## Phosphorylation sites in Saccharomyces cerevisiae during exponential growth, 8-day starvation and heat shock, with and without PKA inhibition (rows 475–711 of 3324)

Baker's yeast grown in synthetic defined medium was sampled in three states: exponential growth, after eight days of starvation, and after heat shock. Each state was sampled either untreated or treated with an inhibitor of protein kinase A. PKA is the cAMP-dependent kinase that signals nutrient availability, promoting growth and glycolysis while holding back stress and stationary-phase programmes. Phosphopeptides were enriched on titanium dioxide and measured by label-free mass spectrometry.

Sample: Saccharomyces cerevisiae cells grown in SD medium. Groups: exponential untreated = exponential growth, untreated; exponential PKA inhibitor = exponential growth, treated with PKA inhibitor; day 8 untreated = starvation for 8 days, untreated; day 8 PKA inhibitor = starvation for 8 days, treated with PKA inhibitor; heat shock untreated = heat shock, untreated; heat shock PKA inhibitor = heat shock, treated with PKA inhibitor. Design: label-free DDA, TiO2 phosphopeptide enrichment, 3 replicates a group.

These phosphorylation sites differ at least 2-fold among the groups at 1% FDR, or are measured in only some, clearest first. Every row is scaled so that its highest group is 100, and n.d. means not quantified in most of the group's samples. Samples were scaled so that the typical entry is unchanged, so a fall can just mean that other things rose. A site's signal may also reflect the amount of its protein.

gene	site	accession	protein_name	exponential untreated	exponential PKA inhibitor	day 8 untreated	day 8 PKA inhibitor	heat shock untreated	heat shock PKA inhibitor
HSP42	S213	Q12329	Heat shock protein 42	3	n.d.	100	n.d.	n.d.	n.d.
MYO5	S973	Q04439	Myosin-5	n.d.	n.d.	44	100	5	8
EIS1	S795	Q05050	Eisosome protein 1	n.d.	n.d.	100	13	6	n.d.
HBT1	S824	Q07653	Protein HBT1	6	25	42	100	7	15
FOL2	T15	P51601	GTP cyclohydrolase 1	3	65	10	16	71	100
STE20	T207	Q03497	Serine/threonine-protein kinase STE20	30	24	100	3	37	54
MON2	S564	P48563	Protein MON2	100	18	14	n.d.	9	n.d.
CIN5	S196	P40917	AP-1-like transcription factor YAP4	100	21	n.d.	7	61	81
ELP4	S222	Q02884	Elongator complex protein 4	n.d.	n.d.	100	85	n.d.	7
YPK2	T63	P18961	Serine/threonine-protein kinase YPK2/YKR2	9	25	88	100	16	12
KCS1	S150	Q12494	Inositol hexakisphosphate kinase 1	n.d.	8	100	16	11	7
CDC3	S9	P32457	Cell division control protein 3	86	85	10	17	100	70
TY1B-H	T1044	O13535	Transposon Ty1-H Gag-Pol polyprotein	59	66	11	n.d.	100	95
YMR181C	S47	Q03231	Uncharacterized protein YMR181C	4	26	100	n.d.	n.d.	n.d.
TMC1	S43	Q08422	AN1-type zinc finger protein TMC1	2	20	100	n.d.	22	87
PAB1	S125	P04147	Polyadenylate-binding protein, cytoplasmic and nuclear	n.d.	n.d.	100	10	22	6
AVT4	S50	P50944	Vacuolar amino acid transporter 4	12	46	n.d.	7	100	69
CIP1	S345	Q02606	Cyclin-dependent kinase inhibitor CIP1	59	100	15	6	27	61
FAR11	S527	P53917	Factor arrest protein 11	4	6	100	52	15	9
YIL055C	S559	P40523	Uncharacterized protein YIL055C	10	24	68	100	17	15
BBC1	T894	P47068	Myosin tail region-interacting protein MTI1	12	5	31	100	20	14
GIP3	S1042	Q03016	GLC7-interacting protein 3	9	n.d.	100	51	10	21
CMP2	T31	P14747	Serine/threonine-protein phosphatase 2B catalytic subunit A2	7	22	100	42	22	68
WAR1	S124	Q03631	Weak acid resistance protein 1	n.d.	31	100	4	30	49
MPT5	S674	P39016	Suppressor protein MPT5	100	46	n.d.	n.d.	n.d.	7
MSC6	S183 and/or S184	Q08818	Meiotic sister-chromatid recombination protein 6, mitochondrial	16	45	100	62	8	n.d.
MDG1	S291	P53885	Signal transduction protein MDG1	32	35	24	100	8	12
SIP1	S206	P32578	SNF1 protein kinase subunit beta-1	100	81	37	9	45	40
YSP2	S411	Q06681	Membrane-anchored lipid-binding protein YSP2	100	36	13	7	85	60
ASK10	S627	P48361	Activator of SKN7 protein 10	11	39	100	54	7	19
SSA1	S508	P10591	Heat shock protein SSA1	5	4	45	100	n.d.	10
NOP13	S2	P53883	Nucleolar protein 13	85	66	34	9	76	100
MMR1	S37	Q06324	Mitochondrial MYO2 receptor-related protein 1	100	21	4	n.d.	49	22
RAD23	T139	P32628	UV excision repair protein RAD23	10	17	100	53	16	22
CDC39	S755	P25655	General negative regulator of transcription subunit 1	11	10	100	96	n.d.	13
VTS1	S30	Q08831	RNA-binding protein VTS1	79	58	9	13	54	100
TCB1	T1147	Q12466	Tricalbin-1	n.d.	n.d.	7	100	n.d.	n.d.
TDA11	S263	P38854	Topoisomerase I damage affected protein 11	100	58	n.d.	n.d.	8	17
BUL1	T94	P48524	Ubiquitin ligase-binding protein BUL1	n.d.	n.d.	100	4	n.d.	n.d.
YPK1	T57	P12688	Serine/threonine-protein kinase YPK1	16	11	8	10	45	100
ZRG8	S275	P40021	Zinc-regulated protein 8	n.d.	n.d.	100	26	5	n.d.
HBT1	T731	Q07653	Protein HBT1	n.d.	n.d.	22	100	n.d.	4
PRM15	S158	Q03262	Phosphoribomutase	8	n.d.	100	60	15	16
CDC19	S9	P00549	Pyruvate kinase 1	6	n.d.	100	74	22	n.d.
TIF4631	S502	P39935	Eukaryotic initiation factor 4F subunit p150	4	8	10	100	41	39
HOS4	T37	P40480	Protein HOS4	n.d.	n.d.	100	36	9	2
GIS4	S304	Q04233	Protein GIS4	n.d.	n.d.	100	18	n.d.	6
RPC25	S162	P35718	DNA-directed RNA polymerase III subunit RPC8	n.d.	n.d.	100	88	6	n.d.
YPR172W	T103	Q06608	Pyridoxamine 5'-phosphate oxidase homolog	4	11	100	57	12	12
BBC1	T895	P47068	Myosin tail region-interacting protein MTI1	13	9	49	100	21	18
MCK1	S24	P21965	Protein kinase MCK1	24	25	100	53	24	12
GIP3	S66	Q03016	GLC7-interacting protein 3	83	100	13	16	77	58
INP53	S986	Q12271	Polyphosphatidylinositol phosphatase INP53	100	76	46	74	11	12
GPR1	S481	Q12361	G protein-coupled receptor GPR1	100	56	n.d.	6	89	96
MTC5	S954	Q03897	Maintenance of telomere capping protein 5	n.d.	n.d.	20	100	5	n.d.
PSK2	T118	Q08217	Serine/threonine-protein kinase PSK2	100	26	n.d.	n.d.	5	6
YPT35	S66	P38815	Endosomal/vacuolar adapter protein YPT35	18	6	17	100	20	35
CDS1	S40	P38221	Phosphatidate cytidylyltransferase	n.d.	n.d.	100	82	9	16
VTC5	S241	P38966	Vacuole transporter chaperone complex subunit 5	97	100	11	27	59	82
VNX1	S30	P42839	Low affinity vacuolar monovalent cation/H(+) antiporter	n.d.	n.d.	40	100	5	n.d.
SAP1	S405	P39955	Protein SAP1	n.d.	9	100	21	n.d.	11
QDR2	S40	P40474	Quinidine resistance protein 2	83	67	25	6	100	49
OLA1	S116	P38219	Obg-like ATPase 1	n.d.	7	100	57	51	57
RSC30	S135	P38781	Chromatin structure-remodeling complex protein RSC30	65	100	12	10	5	6
ABP1	S458	P15891	Actin-binding protein	8	30	27	100	15	31
TDH3	S190	P00359	Glyceraldehyde-3-phosphate dehydrogenase 3	6	n.d.	100	96	13	16
YKL050C	S532	P35736	Uncharacterized protein YKL050C	n.d.	n.d.	7	100	n.d.	n.d.
HBT1	S959	Q07653	Protein HBT1	7	17	42	85	10	100
HBT1	S659	Q07653	Protein HBT1	5	n.d.	20	100	n.d.	35
TCD2	S52	P36101	tRNA threonylcarbamoyladenosine dehydratase 2	8	13	100	5	26	20
SEC16	S663	P48415	COPII coat assembly protein SEC16	100	96	68	24	10	22
LYP1	S87 and/or T90	P32487	Lysine-specific permease	100	69	10	n.d.	84	25
KIN2	S151	P13186	Serine/threonine-protein kinase KIN2	14	16	38	33	100	83
PAP1	S452	P29468	Poly(A) polymerase	n.d.	6	100	33	n.d.	20
TCO89	S141	Q08921	Target of rapamycin complex 1 subunit TCO89	55	17	100	26	n.d.	10
RGC1	S652	Q06108	Regulator of the glycerol channel 1	100	58	n.d.	6	n.d.	n.d.
VSB1	S152	P53273	Vacuolar basic amino acid transporter VSB1	80	100	26	9	75	43
SEC31	S992	P38968	Protein transport protein SEC31	81	100	n.d.	8	10	13
MYO2	T1132	P19524	Myosin-2	14	65	13	n.d.	93	100
BUD3	S1614	P25558	Bud site selection protein 3	100	87	n.d.	9	88	71
SOD1	S103	P00445	Superoxide dismutase [Cu-Zn]	9	9	100	37	11	14
YHR097C	T205	P38809	Uncharacterized protein YHR097C	44	100	8	15	51	46
SEC21	S643	P32074	Coatomer subunit gamma	6	11	100	68	13	30
AQY3	S200	P43549	Aquaglycerol porin AQY3	8	5	n.d.	100	5	10
HOG1	Y176	P32485	Mitogen-activated protein kinase HOG1	86	100	23	9	69	38
RNR1	S816	P21524	Ribonucleoside-diphosphate reductase large chain 1	100	52	6	n.d.	74	67
PIN4	S191	P34217	RNA-binding protein PIN4	19	9	100	31	27	16
UTP14	S35	Q04500	U3 small nucleolar RNA-associated protein 14	55	53	5	9	100	66
SSK1	S110	Q07084	Osmolarity two-component system protein SSK1	37	100	7	39	19	52
RRP3	S47	P38712	ATP-dependent rRNA helicase RRP3	13	15	100	9	17	6
ESC1	S442	Q03661	Silent chromatin protein ESC1	90	52	36	10	99	100
SPG4	S67	Q04438	Stationary phase protein 4	n.d.	14	41	100	4	36
NNK1	S426	P36003	Nitrogen network kinase 1	n.d.	n.d.	100	57	7	12
TCD1	S339	P38756	tRNA threonylcarbamoyladenosine dehydratase 1	n.d.	n.d.	100	10	4	n.d.
SPA2	S605	P23201	Protein SPA2	26	100	5	13	70	47
SFL1	T595	P20134	Flocculation suppression protein	53	6	100	34	36	4
DUF1	S748	Q99247	DUB-associated factor 1	9	10	100	96	n.d.	25
GIP2	S213	P40036	GLC7-interacting protein 2	n.d.	9	23	100	9	38
NET1	S385	P47035	Nucleolar protein NET1	49	45	8	28	100	86
ECM3	S312	Q99252	Protein ECM3	27	19	n.d.	11	73	100
KIN82	S203 and/or S206	P25341	Serine/threonine-protein kinase KIN82	n.d.	37	n.d.	7	27	100
NOP13	S378	P53883	Nucleolar protein 13	7	n.d.	100	51	4	n.d.
HRK1	S498	Q08732	Serine/threonine-protein kinase HRK1	12	27	100	65	33	30
NQM1	S279	P53228	Transaldolase NQM1	n.d.	n.d.	54	100	n.d.	7
PKH1	S493	Q03407	Serine/threonine-protein kinase PKH1	53	100	8	17	26	55
BOI1	S104	P38041	BEM1-interacting protein 1	74	84	21	11	100	92
FHL1	S393	P39521	Pre-rRNA-processing protein FHL1	100	68	11	30	38	20
SGT1	S171	Q08446	Protein SGT1	14	3	8	100	15	6
NRT1	S590	Q08485	Nicotinamide riboside transporter 1	100	32	n.d.	n.d.	45	7
RRP5	S20	Q05022	rRNA biogenesis protein RRP5	14	12	100	39	17	8
NDC1	S401	P32500	Nucleoporin NDC1	95	61	15	21	100	54
LEO1	S358	P38439	RNA polymerase-associated protein LEO1	13	21	36	100	15	20
OSH2	T488	Q12451	Oxysterol-binding protein homolog 2	9	100	21	74	31	59
FLC3	S782	P53121	Putative flavin carrier protein 3	82	96	11	n.d.	100	68
DOT1	S219	Q04089	Histone-lysine N-methyltransferase, H3 lysine-79 specific	18	19	66	100	12	14
NST1	S345	P53935	Stress response protein NST1	n.d.	n.d.	100	12	n.d.	6
ISF1	S127	P32488	Increasing suppression factor 1	n.d.	7	100	16	11	6
SEC7	T791	P11075	ADP-ribosylation factor guanine nucleotide-exchange factor SEC7	19	23	12	31	86	100
PDC1	T353	P06169	Pyruvate decarboxylase isozyme 1	5	11	100	n.d.	31	16
GPH1	S19	P06738	Glycogen phosphorylase	62	89	12	58	39	100
SMY2	T129	P32909	Protein SMY2	100	78	42	9	62	67
BBC1	S634	P47068	Myosin tail region-interacting protein MTI1	60	100	n.d.	6	7	27
ENB1	T17	Q08299	Siderophore iron transporter ENB1	46	48	5	8	19	100
MYO5	S357	Q04439	Myosin-5	5	n.d.	23	100	n.d.	n.d.
PTP3	S368	P40048	Tyrosine-protein phosphatase 3	91	100	31	7	34	n.d.
UGX2	S210	P32772	Protein UGX2	n.d.	10	100	74	12	73
RPH1	S426	P39956	DNA damage-responsive transcriptional repressor RPH1	18	72	70	100	4	34
PFK26	S43	P40433	6-phosphofructo-2-kinase 1	n.d.	n.d.	100	35	n.d.	5
SSL1	S7	Q04673	General transcription and DNA repair factor IIH subunit SSL1	24	31	10	28	86	100
EXO84	T474 and/or S482	P38261	Exocyst complex component EXO84	100	4	n.d.	n.d.	n.d.	n.d.
REP2	S247	P03872	Partitioning protein REP2	n.d.	n.d.	100	41	n.d.	5
SPG4	S63	Q04438	Stationary phase protein 4	n.d.	8	26	100	3	15
SCS2	T200	P40075	Vesicle-associated membrane protein-associated protein SCS2	7	10	n.d.	100	n.d.	n.d.
YPK2	S70	P18961	Serine/threonine-protein kinase YPK2/YKR2	n.d.	25	n.d.	100	9	5
NGL2	S377	Q03264	RNA exonuclease NGL2	15	10	n.d.	27	59	100
HBT1	S427	Q07653	Protein HBT1	n.d.	n.d.	43	100	n.d.	9
SGT2	T339	Q12118	Small glutamine-rich tetratricopeptide repeat-containing protein 2	n.d.	n.d.	100	21	9	5
SKG6	S219	P32900	Protein SKG6	87	80	n.d.	8	100	65
TSL1	S147	P38427	Trehalose synthase complex regulatory subunit TSL1	9	45	31	54	38	100
RTN2	S227	Q12443	Reticulon-like protein 2	10	35	n.d.	100	n.d.	22
NEW1	T1191	Q08972	[NU+] prion formation protein 1	73	56	17	14	82	100
RHO4	S58	Q00246	GTP-binding protein RHO4	100	94	7	25	94	77
SYH1	S670	Q02875	SMY2 homolog 2	n.d.	7	100	36	n.d.	n.d.
TSL1	S77	P38427	Trehalose synthase complex regulatory subunit TSL1	14	45	12	24	26	100
HSP12	S59	P22943	12 kDa heat shock protein	8	10	100	41	10	24
HPC2	S128	Q01448	Histone promoter control protein 2	5	84	26	87	26	100
CDC24	T805	P11433	Cell division control protein 24	5	n.d.	n.d.	100	n.d.	6
RTN2	S278	Q12443	Reticulon-like protein 2	7	38	62	100	10	33
SKG6	S222	P32900	Protein SKG6	82	80	n.d.	8	100	65
UBX3	S14	Q12229	UBX domain-containing protein 3	n.d.	n.d.	80	100	12	8
CYR1	S234	P08678	Adenylate cyclase	n.d.	n.d.	8	26	47	100
PUF3	S203	Q07807	mRNA-binding protein PUF3	20	76	100	19	7	n.d.
PUF3	S210	Q07807	mRNA-binding protein PUF3	100	77	8	n.d.	58	69
REG1	S242	Q00816	Resistance to glucose repression protein 1	9	13	100	62	15	16
GPB1	T700	Q08886	Guanine nucleotide-binding protein subunit beta 1	18	21	100	96	18	14
VID30	S246	P53076	GID complex subunit 1	n.d.	n.d.	100	n.d.	7	n.d.
RTS3	T152	P53289	Protein phosphatase type 2A regulatory subunit RTS3	n.d.	n.d.	n.d.	100	n.d.	8
GYL1	T17	Q04322	Probable GTPase-activating protein GYL1	8	n.d.	100	54	10	32
SAC7	S491	P17121	GTPase-activating protein SAC7	55	100	10	23	58	60
SIP3	S286	P38717	Membrane-anchored lipid-binding protein SIP3	n.d.	n.d.	100	30	n.d.	7
PSP2	S383	P50109	Protein PSP2	n.d.	n.d.	100	14	6	3
MTC1	T266	P47018	Maintenance of telomere capping protein 1	n.d.	4	19	100	n.d.	25
SYP1	T375	P25623	Suppressor of yeast profilin deletion	4	n.d.	100	26	n.d.	12
AVT4	S100	P50944	Vacuolar amino acid transporter 4	100	73	n.d.	5	82	6
DNF3	S908	Q12674	Probable phospholipid-transporting ATPase DNF3	100	80	8	38	57	n.d.
KEL1	T729	P38853	Kelch repeat-containing protein 1	n.d.	n.d.	100	89	6	n.d.
AVT3	S121	P36062	Vacuolar amino acid transporter 3	11	31	n.d.	14	68	100
PFK2	S167	P16862	ATP-dependent 6-phosphofructokinase subunit beta	24	7	100	56	16	23
RGA2	S772	Q06407	Rho-type GTPase-activating protein 2	19	16	21	100	n.d.	4
UME6	S150	P39001	Transcriptional regulatory protein UME6	100	51	9	8	63	21
SIP2	S136	P34164	SNF1 protein kinase subunit beta-2	14	7	100	n.d.	n.d.	n.d.
USA1	S379	Q03714	U1 SNP1-associating protein 1	44	100	10	15	43	33
HAA1	S439	Q12753	Transcriptional activator HAA1	n.d.	n.d.	100	97	7	n.d.
CYS4	S350	P32582	Cystathionine beta-synthase	16	10	100	57	16	12
RTS1	S263	P38903	Serine/threonine-protein phosphatase 2A 56 kDa regulatory subunit delta isoform	3	7	6	100	6	12
RPH1	S459	P39956	DNA damage-responsive transcriptional repressor RPH1	39	67	78	100	13	15
DIG2	S84	Q03373	Down-regulator of invasive growth 2	45	29	25	100	6	n.d.
UIP4	S205	Q08926	ULP1-interacting protein 4	n.d.	7	53	100	8	14
TPI1	S100	P00942	Triosephosphate isomerase	6	7	100	76	13	13
SSK1	S195	Q07084	Osmolarity two-component system protein SSK1	15	100	11	46	26	56
YMR253C	S38	Q04835	Uncharacterized membrane protein YMR253C	12	21	72	100	16	21
MSC3	S123	Q05812	Meiotic sister-chromatid recombination protein 3	20	22	100	35	17	11
ATP1	S178	P07251	ATP synthase subunit alpha, mitochondrial	n.d.	n.d.	100	17	8	6
IVY1	S59	Q04934	Protein IVY1	8	7	52	100	11	6
VPS17	S544	P32913	Vacuolar protein sorting-associated protein 17	n.d.	6	n.d.	100	13	n.d.
NUP60	S171	P39705	Nucleoporin NUP60	100	45	n.d.	n.d.	10	9
YCF1	S903	P39109	Metal resistance protein YCF1	6	n.d.	100	22	n.d.	27
VMA1	T131	P17255	V-type proton ATPase catalytic subunit A	7	11	100	34	22	18
KIC1	T1073	P38692	Serine/threonine-protein kinase KIC1	21	10	100	16	57	48
TCB3	S1340	Q03640	Tricalbin-3	12	34	100	51	7	11
SEC7	S1057	P11075	ADP-ribosylation factor guanine nucleotide-exchange factor SEC7	5	11	60	100	27	34
FLC1	S774	Q08967	Flavin carrier protein 1	100	55	3	n.d.	84	59
PTK2	S778	P47116	Serine/threonine-protein kinase PTK2/STK2	10	10	100	38	9	8
MDS3	S934	P53094	Negative regulator of sporulation MDS3	100	17	29	36	41	10
YBR225W	S533	P38321	Uncharacterized protein YBR225W	53	100	33	95	13	16
DED1	S535	P06634	ATP-dependent RNA helicase DED1	23	67	29	10	100	53
NCL1	S424	P38205	Multisite-specific tRNA:(cytosine-C(5))-methyltransferase	26	32	46	100	12	21
YER079W	S39	P40052	Uncharacterized protein YER079W	5	100	85	85	12	44
SSA1	S495	P10591	Heat shock protein SSA1	n.d.	7	22	100	n.d.	n.d.
MIL1	S435	P43564	Probable lipase MIL1	11	11	100	55	17	20
SSA1	T492	P10591	Heat shock protein SSA1	n.d.	7	17	100	n.d.	n.d.
VPS74	S14	Q06385	Vacuolar protein sorting-associated protein 74	100	6	n.d.	n.d.	48	34
NOT3	S347	P06102	General negative regulator of transcription subunit 3	4	9	100	37	15	36
HBT1	S838	Q07653	Protein HBT1	n.d.	7	100	69	n.d.	8
ARG82	S97	P07250	Inositol polyphosphate multikinase	11	19	100	49	18	35
ECM3	S338	Q99252	Protein ECM3	47	76	15	16	100	89
COG3	S645	P40094	Conserved oligomeric Golgi complex subunit 3	19	14	100	55	12	n.d.
YFR016C	S673	P43597	Uncharacterized protein YFR016C	16	11	28	100	7	15
PCL7	T12	P40186	PHO85 cyclin-7	83	100	7	n.d.	82	n.d.
HAA1	S489	Q12753	Transcriptional activator HAA1	83	100	10	12	19	n.d.
VID27	T220 and/or S222	P40157	Vacuolar import and degradation protein 27	n.d.	n.d.	100	50	11	14
IST1	S244	P53843	Vacuolar protein sorting-associated protein IST1	100	12	12	19	17	9
FLC3	S779	P53121	Putative flavin carrier protein 3	87	100	12	n.d.	100	68
HBT1	S363	Q07653	Protein HBT1	14	13	18	100	10	33
VTC3	S592	Q02725	Vacuolar transporter chaperone 3 complex subunit 3	100	33	n.d.	n.d.	15	7
SLA2	T294	P33338	Protein SLA2	30	74	63	12	100	64
SSK1	S193	Q07084	Osmolarity two-component system protein SSK1	16	100	10	48	25	58
BOP3	S231	P53958	Protein BOP3	100	25	5	n.d.	n.d.	n.d.
VBA4	S99	Q04602	Vacuolar basic amino acid transporter 4	12	21	100	26	29	20
YKL050C	S435	P35736	Uncharacterized protein YKL050C	n.d.	n.d.	8	100	n.d.	n.d.
SND1	S692	Q04007	SRP-independent targeting protein 1	100	76	25	15	47	28
TRS85	S98	P46944	Trafficking protein particle complex III-specific subunit 85	10	8	100	50	14	12
YPT11	S79	P48559	GTP-binding protein YPT11	38	100	n.d.	8	17	28
ECM3	S291	Q99252	Protein ECM3	72	59	15	17	95	100
NDE1	S484	P40215	External NADH-ubiquinone oxidoreductase 1, mitochondrial	n.d.	n.d.	100	7	n.d.	n.d.
WHI5	S156	Q12416	G1-specific transcriptional repressor WHI5	100	68	14	53	53	34
ENT1	S18	Q12518	Epsin-1	n.d.	n.d.	100	9	10	12
GAC1	S58	P28006	Serine/threonine-protein phosphatase 1 regulatory subunit GAC1	n.d.	n.d.	100	6	n.d.	n.d.
HBT1	S671	Q07653	Protein HBT1	6	7	21	100	8	42
UBP3	S360	Q01477	Ubiquitin carboxyl-terminal hydrolase 3	n.d.	8	6	44	51	100
HSP30	S308	P25619	30 kDa heat shock protein	n.d.	n.d.	31	100	13	n.d.
YFR016C	T670	P43597	Uncharacterized protein YFR016C	n.d.	n.d.	28	100	7	10
ARP8	T237	Q12386	Actin-like protein ARP8	12	55	96	100	11	n.d.
ASG1	S816	P40467	Activator of stress genes 1	n.d.	n.d.	100	12	7	n.d.
ZRG8	S676	P40021	Zinc-regulated protein 8	65	47	21	11	58	100
RSC2	T243	Q06488	Chromatin structure-remodeling complex subunit RSC2	22	77	100	10	10	18
VPS60	S12	Q03390	Vacuolar protein-sorting-associated protein 60	10	6	100	15	n.d.	n.d.